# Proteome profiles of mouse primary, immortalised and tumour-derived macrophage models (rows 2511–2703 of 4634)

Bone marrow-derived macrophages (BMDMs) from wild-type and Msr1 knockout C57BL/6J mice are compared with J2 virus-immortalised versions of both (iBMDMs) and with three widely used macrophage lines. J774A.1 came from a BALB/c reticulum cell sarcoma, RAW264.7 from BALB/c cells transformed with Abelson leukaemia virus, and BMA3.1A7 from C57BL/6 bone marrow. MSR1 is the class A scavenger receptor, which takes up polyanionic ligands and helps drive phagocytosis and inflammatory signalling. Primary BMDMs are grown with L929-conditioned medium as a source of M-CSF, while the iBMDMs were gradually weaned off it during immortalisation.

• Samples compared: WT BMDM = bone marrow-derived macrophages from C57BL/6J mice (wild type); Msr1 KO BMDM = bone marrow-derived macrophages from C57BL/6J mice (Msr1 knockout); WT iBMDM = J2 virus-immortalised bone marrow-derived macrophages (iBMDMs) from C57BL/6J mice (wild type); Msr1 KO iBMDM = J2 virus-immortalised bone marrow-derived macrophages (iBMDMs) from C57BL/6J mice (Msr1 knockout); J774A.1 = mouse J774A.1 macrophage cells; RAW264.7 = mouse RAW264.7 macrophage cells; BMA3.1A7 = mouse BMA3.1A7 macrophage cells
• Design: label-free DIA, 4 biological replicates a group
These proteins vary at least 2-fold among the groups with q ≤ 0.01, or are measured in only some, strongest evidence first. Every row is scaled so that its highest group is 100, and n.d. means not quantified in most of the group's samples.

| Gene name | Accession | Protein | WT BMDM | Msr1 KO BMDM | WT iBMDM | Msr1 KO iBMDM | J774A.1 | RAW264.7 | BMA3.1A7 |
| --- | --- | --- | --- | --- | --- | --- | --- | --- | --- |
| Hspa5 | P20029 | Endoplasmic reticulum chaperone BiP | 98 | 100 | 46 | 58 | 100 | 88 | 65 |
| Drg2 | Q9QXB9 | Developmentally-regulated GTP-binding protein 2 | 33 | 36 | 76 | 100 | 45 | 74 | 51 |
| Ndufs7 | Q9DC70 | NADH dehydrogenase [ubiquinone] iron-sulfur protein 7, mitochondrial | 36 | 27 | 100 | 69 | 75 | 86 | 33 |
| Gmppb | Q8BTZ7 | Mannose-1-phosphate guanylyltransferase catalytic subunit beta | 64 | 75 | 52 | 69 | 32 | 100 | 76 |
| Rigi | Q6Q899 | Antiviral innate immune response receptor RIG-I | 79 | 38 | 34 | n.d. | 14 | 100 | 14 |
| Mtss1 | Q8R1S4 | Protein MTSS 1 | 97 | 96 | 30 | 39 | 100 | 82 | 48 |
| Sdhaf4 | Q8BTE0 | Succinate dehydrogenase assembly factor 4, mitochondrial | 86 | 100 | 49 | 16 | n.d. | n.d. | 64 |
| C1qbp | O35658 | Complement component 1 Q subcomponent-binding protein, mitochondrial | 35 | 33 | 91 | 100 | 78 | 67 | 53 |
| Atp5mf | P56135 | ATP synthase F(0) complex subunit f, mitochondrial | 100 | 84 | 47 | 41 | 39 | 32 | 55 |
| Wdr75 | Q3U821 | WD repeat-containing protein 75 | n.d. | n.d. | 67 | 100 | 75 | 36 | 84 |
| Nckap1l | Q8K1X4 | Nck-associated protein 1-like | 97 | 100 | 33 | 37 | 71 | 46 | 36 |
| Abl1 | P00520 | Tyrosine-protein kinase ABL1 | 74 | n.d. | 12 | 37 | 97 | 100 | n.d. |
| Ndufa4 | Q62425 | Cytochrome c oxidase subunit NDUFA4 | 80 | 64 | 70 | 66 | 100 | 48 | 29 |
| Phaf1 | Q922R1 | Phagosome assembly factor 1 | 100 | 94 | 29 | 27 | n.d. | 17 | n.d. |
| H2ac4/H2ac6/H2ac7/… | C0HKE1 | Histone H2A type 1-B | 100 | 90 | 39 | 37 | 65 | 52 | 33 |
| Fez2 | Q6TYB5 | Fasciculation and elongation protein zeta-2 | 100 | 91 | 17 | 25 | 49 | 63 | n.d. |
| Naa20 | P61600 | N-alpha-acetyltransferase 20 | 69 | 60 | 100 | 71 | 30 | 98 | 84 |
| Afg2a | Q3UMC0 | ATPase family gene 2 protein homolog A | 33 | 36 | 100 | 44 | 45 | 66 | 90 |
| Fmc1 | Q9CR13 | Protein FMC1 homolog | 26 | 25 | 100 | 84 | 96 | 55 | 89 |
| Scarb1 | Q61009 | Scavenger receptor class B member 1 | 58 | 58 | 45 | 81 | 58 | 20 | 100 |
| Clec5a | Q9R007 | C-type lectin domain family 5 member A | n.d. | n.d. | 11 | 21 | 44 | 100 | n.d. |
| Dis3l2 | Q8CI75 | DIS3-like exonuclease 2 | 100 | 83 | 62 | 38 | 42 | 98 | 88 |
| Baz2a | Q91YE5 | Bromodomain adjacent to zinc finger domain protein 2A | 52 | 46 | 26 | 21 | 46 | 100 | 26 |
| Taf8 | Q9EQH4 | Transcription initiation factor TFIID subunit 8 | 100 | 50 | 36 | 27 | 35 | 15 | 89 |
| Map2k4 | P47809 | Dual specificity mitogen-activated protein kinase kinase 4 | 89 | 100 | 48 | 41 | 37 | 47 | 67 |
| Q9D937 | Q9D937 | Uncharacterized protein C11orf98 homolog | 44 | 34 | 75 | 62 | 100 | 69 | 80 |
| Slc25a32 | Q8BMG8 | Solute carrier family 25 member 32 | 35 | n.d. | 47 | 69 | 100 | 31 | 34 |
| Yju2 | Q9D6J3 | Splicing factor YJU2 | 27 | 30 | 51 | 42 | 57 | 52 | 100 |
| Ciapin1 | Q8WTY4 | Anamorsin | 31 | 34 | 39 | 39 | 74 | 100 | 23 |
| Ect2 | Q07139 | Protein ECT2 | n.d. | n.d. | 15 | 25 | 100 | n.d. | 69 |
| Triap1 | Q9D8Z2 | TP53-regulated inhibitor of apoptosis 1 | 56 | 100 | 6 | n.d. | n.d. | n.d. | 31 |
| Resf1 | Q5DTW7 | Retroelement silencing factor 1 | n.d. | n.d. | 53 | 20 | 100 | 10 | n.d. |
| Myh11/Myh9 | O08638 | Myosin-11 | 97 | 100 | 34 | 37 | 66 | 37 | 42 |
| Reep3 | Q99KK1 | Receptor expression-enhancing protein 3 | 100 | 79 | 34 | 35 | 55 | 50 | 19 |
| Hps6 | Q8BLY7 | BLOC-2 complex member HPS6 | 81 | 100 | 33 | 28 | 22 | 42 | 42 |
| Anxa7 | Q07076 | Annexin A7 | 100 | 94 | 50 | 65 | 51 | 57 | 36 |
| Atp6v1h | Q8BVE3 | V-type proton ATPase subunit H | 100 | 100 | 73 | 70 | 50 | 53 | 38 |
| Pex10 | B1AUE5 | Peroxisome biogenesis factor 10 | n.d. | n.d. | 89 | 100 | 13 | 51 | 31 |
| Dync1i2 | O88487 | Cytoplasmic dynein 1 intermediate chain 2 | 97 | 100 | 59 | 47 | 42 | 71 | 45 |
| Pgs1 | Q8BHF7 | CDP-diacylglycerol--glycerol-3-phosphate 3-phosphatidyltransferase, mitochondrial | 33 | 29 | 28 | 60 | 100 | 64 | 30 |
| Hsp90b1 | P08113 | Endoplasmin | 73 | 78 | 48 | 59 | 100 | 72 | 43 |
| Pdlim4 | P70271 | PDZ and LIM domain protein 4 | 96 | 100 | n.d. | n.d. | 25 | n.d. | n.d. |
| Hdgf | P51859 | Hepatoma-derived growth factor | 47 | 48 | 98 | 45 | 66 | 90 | 100 |
| Cpsf2 | O35218 | Cleavage and polyadenylation specificity factor subunit 2 | 32 | 31 | 74 | 99 | 100 | 82 | 63 |
| Bcl2l13 | P59017 | Bcl-2-like protein 13 | 73 | 67 | 81 | 68 | 100 | 31 | 64 |
| Q6PIU9 | Q6PIU9 | Uncharacterized protein FLJ45252 homolog | 78 | 100 | 51 | 33 | 36 | 29 | 46 |
| Polr3f | Q921X6 | DNA-directed RNA polymerase III subunit RPC6 | 25 | 32 | 82 | 60 | 63 | 69 | 100 |
| Tmed2 | Q9R0Q3 | Transmembrane emp24 domain-containing protein 2 | n.d. | n.d. | 44 | 83 | 100 | 34 | 9 |
| Nampt | Q99KQ4 | Nicotinamide phosphoribosyltransferase | 45 | 43 | 100 | 64 | 35 | 71 | 36 |
| Snx16 | Q8C080 | Sorting nexin-16 | 91 | 100 | 18 | 19 | 36 | n.d. | n.d. |
| Septin9 | Q80UG5 | Septin-9 | 100 | 98 | 51 | 55 | 48 | 63 | 70 |
| Ilf2 | Q9CXY6 | Interleukin enhancer-binding factor 2 | 39 | 40 | 90 | 87 | 100 | 56 | 88 |
| Rbm3 | O89086 | RNA-binding protein 3 | 95 | 100 | 66 | 46 | 48 | 46 | 36 |
| Dhdh | Q9DBB8 | Trans-1,2-dihydrobenzene-1,2-diol dehydrogenase | 39 | 49 | 100 | 37 | 31 | 62 | 30 |
| Tor2a | Q8R1J9 | Torsin-2A | 32 | 43 | 54 | 63 | 100 | 34 | 25 |
| Fbxo7 | Q3U7U3 | F-box only protein 7 | 45 | 83 | 56 | 27 | 13 | 100 | 98 |
| Nudt8 | Q9CR24 | Mitochondrial coenzyme A diphosphatase NUDT8 | n.d. | n.d. | 100 | 48 | 49 | 18 | 40 |
| Arhgap31 | A6X8Z5 | Rho GTPase-activating protein 31 | 98 | 85 | 30 | 24 | 46 | n.d. | 100 |
| Golga2 | Q921M4 | Golgin subfamily A member 2 | 97 | 100 | 44 | 58 | 40 | 65 | 51 |
| Sh3bp2 | Q06649 | SH3 domain-binding protein 2 | 59 | 44 | 21 | n.d. | 42 | 100 | 87 |
| Ppm1g | Q61074 | Protein phosphatase 1G | 40 | 44 | 48 | 66 | 51 | 83 | 100 |
| Dus2 | Q9D7B1 | tRNA-dihydrouridine(20) synthase [NAD(P)+]-like | n.d. | n.d. | 43 | 45 | 19 | 100 | 35 |
| Acat1 | Q8QZT1 | Acetyl-CoA acetyltransferase, mitochondrial | 49 | 50 | 59 | 64 | 61 | 100 | 33 |
| Nup188 | Q6ZQH8 | Nucleoporin NUP188 | 33 | 35 | 77 | 100 | 80 | 58 | 75 |
| Yipf6 | Q8BR70 | Protein YIPF6 | 85 | 100 | 25 | 31 | 30 | 40 | 25 |
| Ndufa13 | Q9ERS2 | NADH dehydrogenase [ubiquinone] 1 alpha subcomplex subunit 13 | 46 | 36 | 100 | 69 | 79 | 64 | 31 |
| Znf346 | Q9R0B7 | Zinc finger protein 346 | n.d. | n.d. | 36 | 35 | n.d. | 28 | 100 |
| Cdk5 | P49615 | Cyclin-dependent kinase 5 | 86 | 100 | 67 | 37 | 34 | 82 | 75 |
| Gss | P51855 | Glutathione synthetase | 54 | 53 | 100 | 65 | 75 | 93 | 30 |
| Gtpbp3 | Q923K4 | 5-taurinomethyluridine-[tRNA] synthase subunit GTPB3, mitochondrial | 24 | 10 | 60 | 60 | 30 | 37 | 100 |
| Paics | Q9DCL9 | Bifunctional phosphoribosylaminoimidazole carboxylase/phosphoribosylaminoimidazole succinocarboxamide synthetase | 49 | 54 | 69 | 60 | 39 | 59 | 100 |
| Hyou1 | Q9JKR6 | Hypoxia up-regulated protein 1 | 75 | 81 | 43 | 51 | 100 | 88 | 72 |
| Gng5 | Q80SZ7 | Guanine nucleotide-binding protein G(I)/G(S)/G(O) subunit gamma-5 | 49 | 100 | 16 | n.d. | 12 | n.d. | 21 |
| Atp8a1 | P70704 | Phospholipid-transporting ATPase IA | 61 | 100 | 21 | 20 | 49 | 32 | n.d. |
| Chd4 | Q6PDQ2 | Chromodomain-helicase-DNA-binding protein 4 | 44 | 46 | 76 | 74 | 98 | 80 | 100 |
| Nup88 | Q8CEC0 | Nuclear pore complex protein Nup88 | 37 | 49 | 77 | 100 | 87 | 74 | 81 |
| Phf5a | P83870 | PHD finger-like domain-containing protein 5A | 39 | 37 | 66 | 75 | 100 | 70 | 56 |
| Gatad2b | Q8VHR5 | Transcriptional repressor p66-beta | 46 | 33 | 86 | 63 | 89 | 97 | 100 |
| Dph7 | Q9CYU6 | Diphthine methyltransferase | 11 | n.d. | 100 | 71 | 43 | 99 | 41 |
| Champ1 | Q8K327 | Chromosome alignment-maintaining phosphoprotein 1 | 27 | 29 | 79 | 54 | 58 | 68 | 100 |
| Il17ra | Q60943 | Interleukin-17 receptor A | n.d. | n.d. | n.d. | 11 | n.d. | n.d. | 100 |
| Lpcat3 | Q91V01 | Lysophospholipid acyltransferase 5 | 100 | 54 | 41 | 57 | 57 | 16 | 75 |
| Ikbkg | O88522 | NF-kappa-B essential modulator | 100 | 58 | 57 | 40 | 31 | 53 | 29 |
| Maff | O54791 | Transcription factor MafF | n.d. | n.d. | n.d. | n.d. | 15 | n.d. | 100 |
| Rnf135 | Q9CWS1 | E3 ubiquitin-protein ligase RNF135 | 100 | 62 | 29 | 27 | 40 | 35 | 20 |
| Smcr8 | Q3UMB5 | Guanine nucleotide exchange protein SMCR8 | 74 | 100 | 47 | 20 | 34 | 43 | n.d. |
| Tgfbr1 | Q64729 | TGF-beta receptor type-1 | 19 | 37 | 54 | 100 | 27 | 20 | n.d. |
| Cep170 | Q6A065 | Centrosomal protein of 170 kDa | 60 | 67 | 33 | 33 | 46 | 100 | 81 |
| Cdca7 | Q9D0M2 | Cell division cycle-associated protein 7 | n.d. | n.d. | 17 | 78 | 100 | n.d. | 67 |
| Klhl22 | Q99JN2 | Kelch-like protein 22 | n.d. | n.d. | 28 | 100 | 64 | 40 | 42 |
| Ap3m2/Ap3m1 | Q8R2R9 | AP-3 complex subunit mu-2 | 95 | 100 | 62 | 47 | 35 | 51 | 40 |
| Ube4b | Q9ES00 | Ubiquitin conjugation factor E4 B | 59 | 66 | 83 | 98 | 38 | 70 | 100 |
| Eif3b | Q8JZQ9 | Eukaryotic translation initiation factor 3 subunit B | 43 | 49 | 78 | 100 | 53 | 62 | 77 |
| Ccnd1 | P25322 | G1/S-specific cyclin-D1 | n.d. | 37 | n.d. | n.d. | 100 | 25 | 83 |
| Map7d1 | A2AJI0 | MAP7 domain-containing protein 1 | 93 | 100 | 36 | 43 | 66 | 64 | 32 |
| Pik3r5 | Q5SW28 | Phosphoinositide 3-kinase regulatory subunit 5 | 73 | 100 | 23 | 89 | 37 | 91 | n.d. |
| Adprh | P54923 | ADP-ribosylhydrolase ARH1 | 100 | 93 | 81 | 66 | 30 | 70 | 56 |
| Arsa | P50428 | Arylsulfatase A | 58 | 45 | 18 | 24 | 100 | 30 | 23 |
| Timm44 | O35857 | Mitochondrial import inner membrane translocase subunit TIM44 | 46 | 38 | 94 | 100 | 93 | 70 | 73 |
| Pex13 | Q9D0K1 | Peroxisomal membrane protein PEX13 | 100 | n.d. | 22 | 50 | 72 | 28 | 17 |
| Fam234b | Q8BYI8 | Protein FAM234B | n.d. | n.d. | n.d. | 17 | 100 | 61 | 27 |
| Tsfm | Q9CZR8 | Elongation factor Ts, mitochondrial | 34 | 31 | 69 | 92 | 53 | 78 | 100 |
| Aars2 | Q14CH7 | Alanine--tRNA ligase, mitochondrial | 24 | 32 | 40 | 65 | 100 | 63 | 70 |
| Pak3/Pak2 | Q61036 | Serine/threonine-protein kinase PAK 3 | 63 | 81 | 42 | 29 | 21 | 100 | 58 |
| Ctsz | Q9WUU7 | Cathepsin Z | 58 | 49 | 75 | 54 | 100 | 57 | 28 |
| Atp6ap2 | Q9CYN9 | Renin receptor | 66 | 73 | 42 | 100 | 77 | 92 | 25 |
| Lmf1 | Q3U3R4 | Lipase maturation factor 1 | 42 | 23 | 26 | 41 | 100 | 36 | 13 |
| Gab2 | Q9Z1S8 | GRB2-associated-binding protein 2 | 84 | 100 | 52 | 30 | 21 | 33 | 33 |
| Pip4k2b | Q80XI4 | Phosphatidylinositol 5-phosphate 4-kinase type-2 beta | 100 | 86 | 29 | 29 | 34 | 45 | 66 |
| Tuba1c | P68373 | Tubulin alpha-1C chain | 89 | 100 | 45 | 42 | 63 | 47 | 88 |
| Tex2 | Q6ZPJ0 | Testis-expressed protein 2 | 70 | 100 | 18 | n.d. | n.d. | 15 | n.d. |
| Mapkapk2 | P49138 | MAP kinase-activated protein kinase 2 | 40 | 34 | 42 | 57 | 75 | 100 | 34 |
| Arhgap10 | Q6Y5D8 | Rho GTPase-activating protein 10 | 68 | 93 | 68 | 100 | 73 | 63 | 26 |
| Nadk | P58058 | NAD kinase | 24 | 24 | 47 | 27 | 35 | 100 | 25 |
| Hnrnpdl | Q9Z130 | Heterogeneous nuclear ribonucleoprotein D-like | 36 | 33 | 78 | 100 | 43 | 53 | 85 |
| Dnajc24 | Q91ZF0 | DnaJ homolog subfamily C member 24 | n.d. | n.d. | 91 | 18 | n.d. | 48 | 100 |
| Ndc1 | Q8VCB1 | Nucleoporin NDC1 | 38 | 25 | 49 | 71 | 100 | 52 | 65 |
| Creld2 | Q9CYA0 | Protein disulfide isomerase Creld2 | 54 | 56 | 32 | 30 | 100 | 77 | 53 |
| Pdia5 | Q921X9 | Protein disulfide-isomerase A5 | n.d. | n.d. | 63 | 100 | 28 | 94 | 31 |
| Clasp2 | Q8BRT1 | CLIP-associating protein 2 | 90 | 100 | 72 | 59 | 34 | 74 | 85 |
| Slc12a7 | Q9WVL3 | Solute carrier family 12 member 7 | 88 | 100 | 31 | 78 | 83 | 92 | 55 |
| Tufm | Q8BFR5 | Elongation factor Tu, mitochondrial | 46 | 44 | 94 | 100 | 73 | 77 | 58 |
| Rdh14 | Q9ERI6 | Retinol dehydrogenase 14 | 100 | 97 | 49 | 49 | 81 | 59 | 24 |
| Sec22b | O08547 | Vesicle-trafficking protein SEC22b | 60 | 52 | 68 | 45 | 100 | 88 | 49 |
| Nckipsd | Q9ESJ4 | NCK-interacting protein with SH3 domain | 100 | 96 | 29 | 38 | 51 | 44 | 50 |
| Slc25a22 | Q9D6M3 | Mitochondrial glutamate carrier 1 | 41 | 39 | 58 | 100 | 81 | 45 | 64 |
| Pgk2/Pgk1 | P09041 | Phosphoglycerate kinase 2 | 69 | 71 | 55 | 30 | 50 | 100 | 72 |
| Clec4e | Q9R0Q8 | C-type lectin domain family 4 member E | n.d. | n.d. | n.d. | 11 | 100 | 16 | n.d. |
| Elmo1 | Q8BPU7 | Engulfment and cell motility protein 1 | 92 | 100 | 61 | 52 | 42 | 54 | 49 |
| Tal1 | P22091 | T-cell acute lymphocytic leukemia protein 1 homolog | n.d. | n.d. | 100 | 79 | n.d. | 26 | 93 |
| Ndufa2 | Q9CQ75 | NADH dehydrogenase [ubiquinone] 1 alpha subcomplex subunit 2 | 45 | 29 | 89 | 68 | 74 | 100 | 41 |
| Usp24 | B1AY13 | Ubiquitin carboxyl-terminal hydrolase 24 | 46 | 45 | 96 | 100 | 30 | 85 | 42 |
| Rbm24/Rbm38 | D3Z4I3 | RNA-binding protein 24 | n.d. | n.d. | 67 | 74 | 66 | 36 | 100 |
| Pcca | Q91ZA3 | Propionyl-CoA carboxylase alpha chain, mitochondrial | 100 | 95 | 47 | 53 | 35 | 73 | 45 |
| Slc25a51 | Q5HZI9 | Mitochondrial nicotinamide adenine dinucleotide transporter SLC25A51 | 100 | 85 | 47 | 53 | 66 | 34 | 21 |
| Vps26a | P40336 | Vacuolar protein sorting-associated protein 26A | 100 | 92 | 58 | 58 | 42 | 39 | 37 |
| Pimreg | Q8BFY7 | Protein PIMREG | n.d. | n.d. | 34 | 71 | 100 | 11 | 89 |
| Ceacam1 | P31809 | Cell adhesion molecule CEACAM1 | 96 | 100 | 43 | n.d. | n.d. | 15 | n.d. |
| Pdcd5 | P56812 | Programmed cell death protein 5 | 90 | 61 | 68 | 35 | 25 | 34 | 100 |
| Tmem9b | Q9JJR8 | Transmembrane protein 9B | 100 | 98 | 18 | 42 | 56 | 64 | 15 |
| Mrpl27 | Q99N92 | Large ribosomal subunit protein bL27m | 40 | 33 | 81 | 100 | 80 | 78 | 34 |
| Gpalpp1 | Q69ZC8 | GPALPP motifs-containing protein 1 | 72 | 72 | 63 | 43 | 25 | 51 | 100 |
| Parp9 | Q8CAS9 | Protein mono-ADP-ribosyltransferase PARP9 | 57 | 22 | 57 | 23 | 32 | 100 | 17 |
| Mmp9 | P41245 | Matrix metalloproteinase-9 | n.d. | 11 | n.d. | n.d. | n.d. | n.d. | 100 |
| Glmn | Q8BZM1 | Glomulin | 30 | 54 | 83 | 65 | 27 | 51 | 100 |
| Arl6ip6 | Q8BH07 | ADP-ribosylation factor-like protein 6-interacting protein 6 | 20 | n.d. | 46 | 45 | 100 | 86 | 25 |
| Ipo7 | Q9EPL8 | Importin-7 | 41 | 37 | 56 | 88 | 56 | 59 | 100 |
| Gbp3 | Q61107 | Guanylate-binding protein 3 | 100 | 49 | 10 | n.d. | 29 | n.d. | n.d. |
| Rabac1 | Q9Z0S9 | Prenylated Rab acceptor protein 1 | 100 | 95 | 74 | 80 | 54 | 57 | 37 |
| Trim32 | Q8CH72 | E3 ubiquitin-protein ligase TRIM32 | 28 | 33 | 79 | 100 | 53 | 47 | 78 |
| Gtf2e2 | Q9D902 | General transcription factor IIE subunit 2 | 36 | 38 | 72 | 72 | 27 | 70 | 100 |
| Cbr2 | P08074 | Carbonyl reductase [NADPH] 2 | 100 | 75 | n.d. | n.d. | 10 | n.d. | n.d. |
| Eif2b4 | Q61749 | Translation initiation factor eIF2B subunit delta | 40 | 47 | 100 | 81 | 47 | 96 | 80 |
| Prpf3 | Q922U1 | U4/U6 small nuclear ribonucleoprotein Prp3 | 40 | 37 | 80 | 67 | 79 | 67 | 100 |
| Phc2 | Q9QWH1 | Polyhomeotic-like protein 2 | 34 | 48 | 36 | 35 | 77 | 51 | 100 |
| Pdrg1 | P59048 | p53 and DNA damage-regulated protein 1 | 27 | n.d. | 72 | 36 | 23 | 36 | 100 |
| Uhrf2 | Q7TMI3 | E3 ubiquitin-protein ligase UHRF2 | 93 | 100 | 76 | 93 | 84 | 65 | 30 |
| Nuf2 | Q99P69 | Kinetochore protein Nuf2 | n.d. | n.d. | 18 | 34 | 100 | 18 | 63 |
| Ppp1r12a | Q9DBR7 | Protein phosphatase 1 regulatory subunit 12A | 98 | 100 | 40 | 50 | 40 | 65 | 69 |
| Sumo1 | P63166 | Small ubiquitin-related modifier 1 | 56 | 46 | 63 | 47 | 67 | 38 | 100 |
| Arfgef3 | Q3UGY8 | Brefeldin A-inhibited guanine nucleotide-exchange protein 3 | n.d. | n.d. | 36 | 73 | n.d. | 100 | 61 |
| Glud1 | P26443 | Glutamate dehydrogenase 1, mitochondrial | 100 | 100 | 56 | 78 | 89 | 81 | 41 |
| Ap2b1 | Q9DBG3 | AP-2 complex subunit beta | 100 | 82 | 41 | 46 | 56 | 48 | 38 |
| Eml3 | Q8VC03 | Echinoderm microtubule-associated protein-like 3 | 45 | 43 | 88 | 100 | 72 | 71 | 26 |
| Cpne3 | Q8BT60 | Copine-3 | 93 | 100 | 99 | 92 | 30 | 85 | 55 |
| Prkaa1 | Q5EG47 | 5'-AMP-activated protein kinase catalytic subunit alpha-1 | 98 | 100 | 47 | 37 | 79 | 77 | 66 |
| Dnajc11 | Q5U458 | DnaJ homolog subfamily C member 11 | 35 | 30 | 66 | 100 | 48 | 49 | 47 |
| Cpsf1 | Q9EPU4 | Cleavage and polyadenylation specificity factor subunit 1 | 42 | 44 | 80 | 100 | 98 | 72 | 72 |
| Rad50 | P70388 | DNA repair protein RAD50 | 40 | 41 | 61 | 72 | 100 | 81 | 45 |
| Parp3 | Q3ULW8 | Protein mono-ADP-ribosyltransferase PARP3 | 14 | 22 | 35 | 23 | 13 | 16 | 100 |
| Scrn2 | Q8VCA8 | Secernin-2 | n.d. | n.d. | 97 | 86 | n.d. | 100 | 22 |
| Appl2 | Q8K3G9 | DCC-interacting protein 13-beta | 81 | 100 | 35 | 28 | 23 | 53 | n.d. |
| Med20 | Q9R0X0 | Mediator of RNA polymerase II transcription subunit 20 | 23 | 21 | 32 | 47 | 33 | 31 | 100 |
| Vsir | Q9D659 | V-type immunoglobulin domain-containing suppressor of T-cell activation | 97 | 100 | n.d. | n.d. | 31 | 15 | 25 |
| Atp6v1a | P50516 | V-type proton ATPase catalytic subunit A | 100 | 100 | 96 | 73 | 42 | 65 | 37 |
| Nup93 | Q8BJ71 | Nuclear pore complex protein Nup93 | 44 | 52 | 76 | 96 | 100 | 71 | 95 |
| Cnrip1 | Q5M8N0 | CB1 cannabinoid receptor-interacting protein 1 | 100 | 48 | n.d. | n.d. | 11 | n.d. | n.d. |
| Chfr | Q810L3 | E3 ubiquitin-protein ligase CHFR | n.d. | n.d. | 16 | n.d. | n.d. | n.d. | 100 |
| Iqgap2 | Q3UQ44 | Ras GTPase-activating-like protein IQGAP2 | 85 | 100 | n.d. | 29 | n.d. | n.d. | n.d. |
| Dhcr7 | O88455 | 7-dehydrocholesterol reductase | 37 | 30 | 50 | 69 | 100 | 29 | 45 |
| Mvd | Q99JF5 | Diphosphomevalonate decarboxylase | 41 | 30 | 100 | 63 | 74 | 77 | 77 |
| Erlin1 | Q91X78 | Erlin-1 | 90 | 100 | 61 | 52 | 86 | 81 | 31 |
| Fcgr1 | P26151 | High affinity immunoglobulin gamma Fc receptor I | 69 | 60 | 52 | 32 | 100 | 30 | 33 |
| Zc3h18 | Q0P678 | Zinc finger CCCH domain-containing protein 18 | 31 | 36 | 70 | 87 | 100 | 60 | 64 |
| Racgap1 | Q9WVM1 | Rac GTPase-activating protein 1 | 27 | 20 | 28 | 76 | 100 | 18 | 31 |
| Eif3g | Q9Z1D1 | Eukaryotic translation initiation factor 3 subunit G | 62 | 69 | 56 | 58 | 41 | 48 | 100 |
| Pip4k2c | Q91XU3 | Phosphatidylinositol 5-phosphate 4-kinase type-2 gamma | 97 | 100 | 69 | 52 | 35 | 70 | 55 |
| Gapdh | P16858 | Glyceraldehyde-3-phosphate dehydrogenase | 89 | 100 | 45 | 43 | 49 | 59 | 70 |
| Kif22 | Q3V300 | Kinesin-like protein KIF22 | n.d. | 20 | 31 | 61 | 100 | 26 | 47 |
| Oat | P29758 | Ornithine aminotransferase, mitochondrial | 42 | 46 | 65 | 100 | 89 | 81 | 64 |
| Noa1 | Q9JJG9 | Nitric oxide-associated protein 1 | n.d. | n.d. | 68 | 100 | 29 | 47 | 54 |
| Rbsn | Q80Y56 | Rabenosyn-5 | 76 | 100 | 25 | 30 | 41 | 42 | 53 |
| Sel1l | Q9Z2G6 | Protein sel-1 homolog 1 | 93 | 100 | 46 | 57 | 73 | 55 | 41 |